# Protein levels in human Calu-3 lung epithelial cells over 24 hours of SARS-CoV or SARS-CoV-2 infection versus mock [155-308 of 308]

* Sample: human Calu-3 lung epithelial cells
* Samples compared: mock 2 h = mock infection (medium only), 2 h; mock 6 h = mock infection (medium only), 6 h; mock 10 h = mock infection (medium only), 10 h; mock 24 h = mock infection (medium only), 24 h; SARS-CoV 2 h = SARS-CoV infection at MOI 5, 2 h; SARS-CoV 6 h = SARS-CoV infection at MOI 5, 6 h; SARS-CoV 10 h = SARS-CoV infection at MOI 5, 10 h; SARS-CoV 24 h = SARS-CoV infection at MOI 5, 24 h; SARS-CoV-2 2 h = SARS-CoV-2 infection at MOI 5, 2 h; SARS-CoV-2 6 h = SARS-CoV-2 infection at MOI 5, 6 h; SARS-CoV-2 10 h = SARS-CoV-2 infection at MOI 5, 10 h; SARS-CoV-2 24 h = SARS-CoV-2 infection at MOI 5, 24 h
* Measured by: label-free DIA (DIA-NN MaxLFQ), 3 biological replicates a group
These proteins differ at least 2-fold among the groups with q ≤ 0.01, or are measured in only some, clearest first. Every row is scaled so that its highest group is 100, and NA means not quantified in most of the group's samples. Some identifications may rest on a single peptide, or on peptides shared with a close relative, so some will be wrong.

| gene | description | mock 2 h | mock 6 h | mock 10 h | mock 24 h | SARS-CoV 2 h | SARS-CoV 6 h | SARS-CoV 10 h | SARS-CoV 24 h | SARS-CoV-2 2 h | SARS-CoV-2 6 h | SARS-CoV-2 10 h | SARS-CoV-2 24 h |
| --- | --- | --- | --- | --- | --- | --- | --- | --- | --- | --- | --- | --- | --- |
| S100A16 | Protein S100-A16 | 37 | 25 | 26 | 33 | 83 | 14 | 22 | 38 | 26 | 52 | 100 | 41 |
| PCDHGA4 | Protocadherin gamma-A4 | 39 | 94 | 58 | 30 | 33 | 87 | 57 | 58 | 30 | 100 | 54 | 49 |
| TUBA8 | Tubulin alpha-8 chain | NA | 28 | 24 | 93 | 35 | 32 | 30 | 100 | 25 | 41 | 26 | 84 |
| SLC29A1 | Equilibrative nucleoside transporter 1 | 60 | 80 | 85 | 99 | 46 | 59 | 87 | 92 | 55 | 70 | 81 | 100 |
| ESCO2 | N-acetyltransferase ESCO2 | 39 | 56 | 77 | 92 | NA | 52 | 70 | 100 | 52 | 54 | 74 | 91 |
| TIMM10 | Mitochondrial import inner membrane translocase subunit Tim10 | 51 | 28 | 28 | 34 | 100 | 18 | 24 | 39 | 35 | 66 | 100 | 48 |
| AMIGO2 | Amphoterin-induced protein 2 | 59 | 92 | 81 | 40 | 71 | 100 | 76 | 55 | 55 | 78 | 79 | 42 |
| CTSV | Cathepsin L2 | 47 | 50 | 82 | 90 | 48 | 56 | 70 | 100 | 42 | 53 | 66 | 67 |
| SLBP | Histone RNA hairpin-binding protein | 52 | 88 | 100 | 84 | 41 | 72 | 100 | 69 | 53 | 71 | 98 | 82 |
| GINS2 | DNA replication complex GINS protein PSF2 | 52 | 58 | 76 | 100 | 45 | 71 | 76 | 89 | 50 | 71 | 80 | 86 |
| CLEC3B | Tetranectin | 29 | 71 | 48 | 46 | 49 | 81 | 39 | 65 | 49 | 100 | 55 | 51 |
| UBL5 | Ubiquitin-like protein 5 | 18 | 26 | 34 | 71 | 68 | 66 | 41 | 86 | 67 | 85 | 100 | 70 |
| SORT1 | Sortilin | 50 | 55 | 72 | 97 | 52 | 54 | 71 | 100 | 53 | 60 | 72 | 96 |
| BLM | RecQ-like DNA helicase BLM | 40 | 58 | 75 | 99 | 55 | 55 | 73 | 96 | 49 | 65 | 70 | 100 |
| BUB1 | Mitotic checkpoint serine/threonine-protein kinase BUB1 | 29 | 33 | 65 | 100 | 36 | 41 | 58 | 90 | NA | 56 | 62 | 95 |
| IGFBP3 | Insulin-like growth factor-binding protein 3 | 69 | 76 | 63 | 46 | 100 | 89 | 65 | 49 | 77 | 88 | 68 | 44 |
| IFI44L | Interferon-induced protein 44-like | 60 | 54 | 57 | 45 | 60 | 62 | 51 | 70 | 60 | 61 | 56 | 100 |
| NAAA | N-acylethanolamine-hydrolyzing acid amidase | NA | 45 | 45 | 100 | NA | NA | NA | 83 | 29 | 40 | 37 | 76 |
| XRCC3 | DNA repair protein XRCC3 | 33 | 42 | 52 | 100 | 34 | 30 | 45 | 75 | 27 | 54 | 53 | 77 |
| SPP2 | Secreted phosphoprotein 24 | 35 | 69 | 45 | 24 | 100 | 97 | 93 | 45 | 34 | 59 | 44 | 27 |
| TUBB8 | Tubulin beta-8 chain | 35 | 37 | 23 | 90 | 36 | 25 | 22 | 100 | 30 | 23 | 47 | 85 |
| COMP | Cartilage oligomeric matrix protein | NA | 84 | 38 | 33 | 38 | 71 | 42 | 87 | 31 | 100 | 48 | 48 |
| ULK3 | Serine/threonine-protein kinase ULK3 | 50 | 64 | 42 | 97 | 45 | 32 | 49 | 100 | 64 | 41 | 42 | 74 |
| VTCN1 | V-set domain-containing T-cell activation inhibitor 1 | 97 | 97 | 78 | 61 | 99 | 90 | 79 | 47 | 100 | 84 | 77 | 53 |
| BNIP3 | BCL2/adenovirus E1B 19 kDa protein-interacting protein 3 | 85 | 61 | NA | 32 | 100 | NA | NA | NA | 93 | NA | 57 | 47 |
| CLEC11A | C-type lectin domain family 11 member A | NA | 78 | NA | 33 | 28 | 100 | 43 | NA | 28 | 81 | NA | 45 |
| MCUB | Calcium uniporter regulatory subunit MCUb, mitochondrial | 60 | 58 | 44 | 100 | 50 | 48 | 47 | 91 | 71 | 69 | 61 | 91 |
| ABHD2 | Monoacylglycerol lipase ABHD2 | 46 | 81 | 86 | 62 | 62 | 100 | 94 | 58 | 54 | 100 | 85 | 54 |
| HLA-DMB | HLA class II histocompatibility antigen, DM beta chain | 95 | 77 | 70 | 42 | 100 | 84 | 80 | 44 | 92 | 71 | 83 | 44 |
| EXO1 | Exonuclease 1 | 40 | 48 | NA | 86 | NA | NA | NA | 90 | 29 | NA | 60 | 100 |
| VPS13D | Intermembrane lipid transfer protein VPS13D | NA | 26 | 37 | 48 | NA | 27 | 36 | 100 | 20 | NA | 35 | 61 |
| BUB1B | Mitotic checkpoint serine/threonine-protein kinase BUB1 beta | 38 | 53 | NA | 100 | 36 | NA | 53 | 85 | 33 | NA | 55 | 95 |
| NAA38 | N-alpha-acetyltransferase 38, NatC auxiliary subunit | 45 | 24 | NA | 74 | 68 | 63 | 58 | 47 | 41 | 100 | NA | 68 |
| PMEPA1 | Protein TMEPAI | 72 | 86 | 72 | 50 | 84 | 79 | 71 | 51 | 64 | 100 | 77 | 51 |
| HMCN1 | Hemicentin-1 | 48 | 74 | 67 | 52 | 40 | 95 | 55 | 68 | 43 | 100 | 60 | 51 |
| LRRC2 | Leucine-rich repeat-containing protein 2 | NA | 58 | 33 | 34 | 25 | 100 | 37 | 56 | NA | 87 | 41 | NA |
| OAS1 | 2'-5'-oligoadenylate synthase 1 | 28 | 33 | 34 | 55 | 63 | 35 | 32 | 65 | 51 | 57 | 39 | 100 |
| ZDHHC4 | Palmitoyltransferase ZDHHC4 | 21 | 50 | 53 | 100 | 76 | 68 | 54 | 81 | 56 | 79 | 69 | 73 |
| ASPM | Abnormal spindle-like microcephaly-associated protein | 37 | NA | NA | 91 | NA | NA | NA | 100 | 34 | NA | 41 | 79 |
| BARD1 | BRCA1-associated RING domain protein 1 | 60 | 48 | 71 | 88 | 39 | 60 | 67 | 100 | 48 | 53 | 51 | 98 |
| LIN54 | Protein lin-54 homolog | 42 | 83 | 71 | 85 | 49 | 56 | 63 | 100 | NA | 55 | 66 | 92 |
| BNIP3L | BCL2/adenovirus E1B 19 kDa protein-interacting protein 3-like | 99 | 52 | 55 | 39 | 100 | 55 | 50 | 46 | 72 | 53 | 57 | 38 |
| CDC25C | M-phase inducer phosphatase 3 | NA | 44 | 33 | 100 | NA | NA | NA | 87 | NA | NA | 43 | 91 |
| ALG8 | Dolichyl pyrophosphate Glc1Man9GlcNAc2 alpha-1,3-glucosyltransferase | 50 | 65 | 62 | 54 | 40 | 100 | 64 | 73 | 43 | 84 | 59 | 58 |
| MMS22L | Protein MMS22-like | 62 | 54 | 64 | 100 | 49 | 55 | 62 | 79 | 52 | 54 | 59 | 94 |
| SDC1 | Syndecan-1 | 52 | 66 | 82 | 100 | 58 | 84 | 88 | 85 | 48 | 61 | 83 | 83 |
| JADE1 | Protein Jade-1 | 49 | NA | NA | 69 | 41 | 82 | 100 | 66 | 29 | 46 | 51 | NA |
| CETN3 | Centrin-3 | 53 | 57 | 82 | 100 | 50 | 60 | 80 | 94 | 49 | 51 | 66 | 97 |
| CPN1 | Carboxypeptidase N catalytic chain | NA | 99 | 31 | 73 | 55 | 89 | 49 | 63 | 46 | 100 | 55 | 66 |
| CEP78 | Centrosomal protein of 78 kDa | NA | NA | 48 | 84 | 30 | NA | 46 | 78 | 30 | NA | 65 | 100 |
| CFI | Complement factor I | 47 | 51 | 30 | 55 | 46 | 76 | 30 | 91 | 34 | 100 | 53 | 59 |
| F10 | Coagulation factor X | 62 | 90 | 84 | 36 | 45 | 82 | 65 | 59 | 43 | 100 | 59 | 58 |
| TNFSF10 | Tumor necrosis factor ligand superfamily member 10 | 92 | 68 | 65 | 48 | 92 | 88 | 58 | 37 | 100 | 58 | 58 | 88 |
| HGFAC | Hepatocyte growth factor activator serine protease | 51 | 73 | 46 | 36 | 43 | 93 | 37 | 54 | 54 | 100 | 44 | 34 |
| S100A4 | Protein S100-A4 | 54 | 49 | NA | 96 | 69 | 37 | 28 | 100 | NA | 74 | 71 | 67 |
| MLF1 | Myeloid leukemia factor 1 | 51 | 71 | 88 | 54 | 50 | 80 | 100 | 58 | NA | 94 | 92 | 49 |
| DEPDC1B | DEP domain-containing protein 1B | 47 | 41 | 72 | 94 | 56 | 60 | 60 | 100 | 58 | 60 | 67 | 89 |
| LAPTM4A | Lysosomal-associated transmembrane protein 4A | NA | NA | 78 | 40 | 92 | 100 | 62 | 59 | 74 | 88 | 78 | 43 |
| NETO2 | Neuropilin and tolloid-like protein 2 | 49 | 60 | 87 | 93 | 53 | 69 | 79 | 98 | 51 | 62 | 75 | 100 |
| BIRC5 | Baculoviral IAP repeat-containing protein 5 | NA | NA | NA | 100 | NA | NA | 48 | 85 | 45 | NA | 37 | 97 |
| DNA2 | DNA replication ATP-dependent helicase/nuclease DNA2 | NA | 64 | 67 | 100 | 42 | 59 | 76 | 95 | NA | 69 | 59 | 93 |
| MMP1 | Interstitial collagenase | NA | 76 | 100 | NA | NA | 73 | 90 | NA | NA | 68 | 81 | 43 |
| CENPK | Centromere protein K | NA | NA | 38 | 100 | NA | NA | 36 | 82 | NA | NA | NA | 72 |
| UPK1B | Uroplakin-1b | 45 | 51 | 42 | 100 | 59 | 40 | 59 | 94 | 39 | 51 | 54 | 100 |
| SLC35C2 | Solute carrier family 35 member C2 | 100 | 76 | 85 | NA | 63 | 60 | 70 | 39 | 73 | 49 | 82 | 43 |
| MYH11 | Myosin-11 | 92 | 70 | 87 | NA | 90 | 68 | 75 | 41 | 67 | 81 | 100 | 47 |
| TNFAIP8 | Tumor necrosis factor alpha-induced protein 8 | 65 | 57 | 46 | 50 | 100 | 32 | 41 | 70 | 73 | 76 | 97 | 68 |
| YAF2 | YY1-associated factor 2 | 40 | 59 | 42 | 75 | 46 | NA | 40 | 100 | 49 | 33 | 36 | 82 |
| H1-3 | Histone H1.3 | 100 | 52 | 45 | 47 | 74 | 47 | 39 | 61 | 64 | 51 | 31 | 55 |
| CCN2 | CCN family member 2 | 42 | 59 | 32 | 32 | 71 | 80 | 42 | 29 | 52 | 100 | 47 | 38 |
| TSC22D1 | TSC22 domain family protein 1 | 52 | 58 | 49 | 38 | 99 | 47 | 40 | 45 | 55 | 79 | 100 | 36 |
| STC1 | Stanniocalcin-1 | 90 | NA | NA | NA | 100 | NA | NA | 36 | 85 | NA | NA | NA |
| APOBEC3B | DNA dC->dU-editing enzyme APOBEC-3B | 55 | 57 | 58 | 100 | 50 | 32 | 52 | 63 | 55 | 46 | 56 | 80 |
| MRPL17 | Large ribosomal subunit protein bL17m | 64 | 35 | 39 | 32 | 99 | 33 | 38 | 56 | 43 | 59 | 100 | 41 |
| MRPL47 | Large ribosomal subunit protein uL29m | 69 | 63 | 50 | 51 | 100 | 42 | 50 | 67 | 75 | 81 | 92 | 62 |
| TSPAN3 | Tetraspanin-3 | 97 | 93 | 66 | 60 | 100 | 52 | 32 | 66 | 97 | 78 | 94 | 54 |
| CASP1 | Caspase-1 | 56 | 100 | 67 | 35 | 54 | 62 | 52 | 39 | 56 | 50 | 66 | 41 |
| SELENOW | Selenoprotein W | 61 | NA | NA | 77 | 39 | NA | NA | 88 | 49 | 43 | 77 | 100 |
| UBE2E3 | Ubiquitin-conjugating enzyme E2 E3 | 52 | 68 | 95 | 82 | 49 | 81 | 100 | 81 | 60 | 66 | 88 | 84 |
| POLR2L | DNA-directed RNA polymerases I, II, and III subunit RPABC5 | 78 | 53 | 37 | 89 | 92 | 41 | 57 | 72 | 71 | 74 | 68 | 100 |
| FIS1 | Mitochondrial fission 1 protein | 70 | 63 | 47 | 72 | 100 | 52 | 42 | 98 | 69 | 80 | 79 | 83 |
| TAGLN | Transgelin | 44 | 56 | 57 | 84 | 43 | 46 | 55 | 81 | 42 | 63 | 79 | 100 |
| FKBP1A | Peptidyl-prolyl cis-trans isomerase FKBP1A | 38 | 49 | 33 | 80 | 100 | 60 | 42 | 67 | 65 | 71 | 51 | 94 |
| CENPU | Centromere protein U | 50 | 64 | 71 | 100 | 55 | 70 | 71 | 90 | 57 | 73 | 72 | 88 |
| CCDC85C | Coiled-coil domain-containing protein 85C | 49 | 75 | 94 | 73 | 51 | 78 | 100 | 64 | 45 | 62 | 80 | 70 |
| NPC2 | NPC intracellular cholesterol transporter 2 | 32 | 73 | 64 | 100 | 91 | 55 | 62 | 93 | 80 | 61 | 66 | 99 |
| BTBD10 | BTB/POZ domain-containing protein 10 | 33 | 76 | 71 | 73 | 38 | 79 | 74 | 73 | 51 | 100 | 59 | 65 |
| ARL6 | ADP-ribosylation factor-like protein 6 | NA | 68 | 58 | 96 | 35 | NA | 55 | 86 | 64 | 60 | 46 | 100 |
| SGK2 | Serine/threonine-protein kinase Sgk2 | 46 | 43 | NA | 100 | 60 | NA | 37 | 93 | 40 | 60 | NA | 64 |
| EEIG1 | Early estrogen-induced gene 1 protein | 73 | 72 | 87 | 55 | 75 | 100 | 80 | 59 | 77 | 92 | 67 | 45 |
| SCAMP4 | Secretory carrier-associated membrane protein 4 | 79 | 100 | 94 | 52 | 86 | 81 | 92 | 45 | 82 | 79 | 88 | 55 |
| DIAPH3 | Protein diaphanous homolog 3 | 40 | NA | 60 | 65 | 63 | 51 | NA | 100 | 40 | NA | 55 | 100 |
| IRF2 | Interferon regulatory factor 2 | 85 | 72 | 41 | 78 | 83 | 46 | 45 | 88 | 100 | 58 | 40 | 79 |
| TPO | Thyroid peroxidase | NA | NA | NA | NA | 100 | NA | NA | 67 | 39 | NA | NA | NA |
| PIEZO2 | Piezo-type mechanosensitive ion channel component 2 | 81 | 98 | 79 | 45 | 64 | 100 | 79 | 49 | 82 | 88 | 77 | 61 |
| TSPAN8 | Tetraspanin-8 | 86 | 67 | 47 | 71 | 100 | 67 | 56 | 72 | 100 | 74 | 68 | 70 |
| CFAP45 | Cilia- and flagella-associated protein 45 | 50 | 84 | 68 | 40 | 45 | 86 | 66 | 70 | 48 | 100 | 62 | 61 |
| MND1 | Meiotic nuclear division protein 1 homolog | 70 | 57 | 82 | 100 | NA | 48 | 67 | 97 | NA | 51 | 74 | 81 |
| PTP4A2 | Protein tyrosine phosphatase type IVA 2 | NA | 40 | 44 | NA | 96 | 68 | 40 | NA | 73 | 100 | 70 | 93 |
| VAMP8 | Vesicle-associated membrane protein 8 | 44 | 36 | 37 | 44 | 84 | 34 | 34 | 53 | 47 | 74 | 100 | 42 |
| ATF2 | Cyclic AMP-dependent transcription factor ATF-2 | 72 | NA | 45 | 50 | 100 | 54 | 50 | 66 | 70 | 52 | 56 | 55 |
| AGR2 | Anterior gradient protein 2 homolog | 81 | 69 | 41 | 44 | 100 | 39 | 38 | 48 | 75 | 69 | 93 | 57 |
| CD109 | CD109 antigen | 53 | 81 | 88 | 90 | 62 | 86 | 92 | 100 | 46 | 74 | 85 | 90 |
| AEBP2 | Zinc finger protein AEBP2 | 65 | 64 | 67 | 100 | NA | 68 | 72 | 97 | 47 | 79 | 77 | 90 |
| PRSS3 | Trypsin-3 | 51 | 51 | 100 | 66 | 37 | 41 | 83 | 83 | 47 | 47 | 86 | 41 |
| MRPL32 | Large ribosomal subunit protein bL32m | 66 | 55 | 52 | 93 | 100 | 57 | 47 | 77 | 65 | 75 | 67 | 84 |
| GAS2L3 | GAS2-like protein 3 | 52 | 58 | 63 | 96 | 60 | 48 | 66 | 100 | 69 | 57 | 69 | 97 |
| KDM5B | Lysine-specific demethylase 5B | 100 | 82 | 56 | 61 | 96 | 69 | 49 | 60 | 88 | 60 | 64 | 62 |
| CENPI | Centromere protein I | NA | 49 | 65 | 100 | NA | 52 | 57 | 97 | NA | 57 | NA | 86 |
| RTL8C | Retrotransposon Gag-like protein 8C | 68 | 72 | 41 | 100 | 86 | 46 | 38 | 88 | 65 | 48 | 47 | 71 |
| LONRF2 | LON peptidase N-terminal domain and RING finger protein 2 | NA | NA | 82 | 100 | NA | NA | 74 | 98 | NA | 50 | 70 | 77 |
| EEF1E1 | Eukaryotic translation elongation factor 1 epsilon-1 | NA | 80 | NA | 76 | NA | 39 | 81 | NA | 100 | 62 | NA | 80 |
| CENPL | Centromere protein L | 55 | 48 | 58 | 100 | NA | 46 | 51 | 91 | NA | NA | 50 | 72 |
| ETV3 | ETS translocation variant 3 | 73 | 68 | 49 | 49 | 100 | 63 | 52 | 60 | 80 | 62 | 52 | 58 |
| THBS4 | Thrombospondin-4 | NA | 63 | 39 | NA | NA | 89 | 45 | 64 | NA | 100 | 40 | 47 |
| DCTN5 | Dynactin subunit 5 | 86 | 94 | 54 | 100 | 84 | 60 | 40 | 95 | 84 | 77 | 66 | 96 |
| KIF5A | Kinesin heavy chain isoform 5A | 100 | 90 | NA | 93 | 91 | NA | NA | 96 | 97 | 39 | 78 | 89 |
| MRPS7 | Small ribosomal subunit protein uS7m | 49 | 42 | 41 | 56 | 100 | 48 | 46 | 77 | 58 | 72 | 94 | 61 |
| GTSF1 | Gametocyte-specific factor 1 | 43 | 63 | 56 | 100 | 76 | 53 | 59 | 86 | 64 | 63 | 76 | 90 |
| ZDHHC14 | Palmitoyltransferase ZDHHC14 | 100 | 78 | 65 | 45 | 96 | 80 | 66 | NA | 90 | 76 | 72 | NA |
| PUS7L | Pseudouridylate synthase PUS7L | 44 | 53 | NA | 65 | 48 | 64 | 100 | 99 | 54 | 59 | 94 | 77 |
| CDC34 | Ubiquitin-conjugating enzyme E2 R1 | 48 | 82 | 85 | 100 | 73 | 81 | 90 | 96 | 67 | 94 | 86 | 99 |
| GBP3 | Guanylate-binding protein 3 | 81 | 53 | 52 | 89 | 81 | 66 | 43 | 100 | 74 | 59 | 54 | 83 |
| THOC3 | THO complex subunit 3 | 40 | 63 | 67 | 93 | 73 | 65 | 71 | 82 | 67 | 81 | 70 | 100 |
| TMEM62 | Transmembrane protein 62 | 68 | 61 | 40 | 88 | 51 | 42 | 51 | 100 | 60 | 58 | 45 | 84 |
| CASP2 | Caspase-2 | 60 | 44 | 81 | 100 | 52 | 63 | 79 | 87 | 61 | 70 | 66 | 75 |
| PROCR | Endothelial protein C receptor | 61 | 65 | 75 | 89 | 42 | 55 | 63 | 100 | 54 | 58 | 58 | 90 |
| SNRPD3 | Small nuclear ribonucleoprotein Sm D3 | 41 | 65 | 47 | 83 | 100 | 66 | 48 | 73 | 77 | 74 | 76 | 81 |
| CD99L2 | CD99 antigen-like protein 2 | 49 | 74 | 66 | 100 | 58 | 56 | 85 | 84 | 50 | 55 | 77 | 92 |
| MED6 | Mediator of RNA polymerase II transcription subunit 6 | 42 | 62 | 49 | 77 | 87 | 53 | 71 | 70 | 80 | 70 | 68 | 100 |
| ABRAXAS1 | BRCA1-A complex subunit Abraxas 1 | NA | 52 | 40 | 100 | NA | 75 | 44 | 97 | 81 | 58 | NA | 96 |
| APOE | Apolipoprotein E | 72 | 84 | 74 | 45 | 76 | 98 | 84 | 67 | 82 | 100 | 81 | 59 |
| CMTM4 | CKLF-like MARVEL transmembrane domain-containing protein 4 | 86 | 79 | 50 | 79 | 100 | 49 | 44 | 94 | 77 | 47 | 78 | 70 |
| RSAD2 | S-adenosylmethionine-dependent nucleotide dehydratase RSAD2 | 72 | 48 | 59 | NA | 54 | 53 | 44 | NA | 64 | 42 | 57 | 100 |
| HERPUD1 | Homocysteine-responsive endoplasmic reticulum-resident ubiquitin-like domain member 1 protein | 46 | 97 | 96 | 63 | 54 | 100 | 76 | 88 | 72 | 57 | 94 | 62 |
| POMP | Proteasome maturation protein | 84 | 41 | 59 | 54 | 80 | 57 | 43 | 50 | 50 | 65 | 100 | 62 |
| ABHD3 | Phospholipase ABHD3 | 44 | 79 | 100 | 94 | 81 | 84 | 97 | 87 | 65 | 73 | 95 | 96 |
| FOXC1 | Forkhead box protein C1 | 64 | 100 | 67 | 83 | 53 | NA | 63 | 80 | NA | NA | 43 | 83 |
| WDR83 | WD repeat domain-containing protein 83 | 79 | 50 | 74 | 60 | 74 | 100 | 63 | 57 | 68 | 62 | 68 | 45 |
| MCEE | Methylmalonyl-CoA epimerase, mitochondrial | 75 | 80 | 54 | 73 | 99 | 80 | 47 | 76 | 72 | 100 | 87 | 83 |
| CHTF8 | Chromosome transmission fidelity protein 8 homolog | 63 | 53 | 53 | 94 | 56 | 49 | 53 | 98 | 60 | 57 | 98 | 100 |
| CDCA7 | Cell division cycle-associated protein 7 | 67 | 73 | NA | 79 | 45 | 82 | 100 | 65 | 57 | 74 | 74 | 73 |
| CXCL16 | C-X-C motif chemokine 16 | 72 | 89 | 80 | 46 | 78 | 85 | 73 | 63 | 54 | 82 | 100 | 50 |
| ZNF652 | Zinc finger protein 652 | 84 | 89 | 77 | 55 | 100 | 63 | 74 | 56 | 91 | 71 | 83 | 50 |
| ZBED1 | E3 SUMO-protein ligase ZBED1 | 59 | 75 | 53 | 97 | 66 | 56 | 50 | 100 | 71 | 63 | 64 | 94 |
| SMUG1 | Single-strand selective monofunctional uracil DNA glycosylase | 100 | 63 | 48 | 66 | 71 | 69 | 45 | 68 | 80 | 69 | 57 | 62 |
| TRAFD1 | TRAF-type zinc finger domain-containing protein 1 | 98 | 93 | 89 | 99 | 94 | 47 | 91 | 100 | 90 | 94 | 89 | 94 |
| FAM200C | Protein FAM200C | 66 | 50 | 63 | 89 | NA | NA | 56 | 100 | 63 | NA | 46 | NA |
| RPS26 | Small ribosomal subunit protein eS26 | 76 | 95 | 46 | 93 | 88 | 50 | 50 | 99 | 70 | 85 | 89 | 100 |
| SEC61G | Protein transport protein Sec61 subunit gamma | 72 | 89 | 79 | 98 | 46 | 93 | 93 | 72 | 84 | 72 | 71 | 100 |
| ARHGAP23 | Rho GTPase-activating protein 23 | NA | 63 | 47 | 100 | 75 | NA | NA | 84 | 70 | 55 | 55 | 87 |
| NDFIP2 | NEDD4 family-interacting protein 2 | 78 | 88 | 65 | 59 | 100 | 72 | 61 | 61 | 94 | 48 | 77 | 65 |
| COX8A | Cytochrome c oxidase subunit 8A, mitochondrial | 100 | 53 | NA | 50 | 64 | NA | NA | NA | 49 | NA | NA | NA |
| GPNMB | Transmembrane glycoprotein NMB | 67 | 77 | 69 | 50 | 73 | 100 | NA | NA | 67 | 83 | 64 | 58 |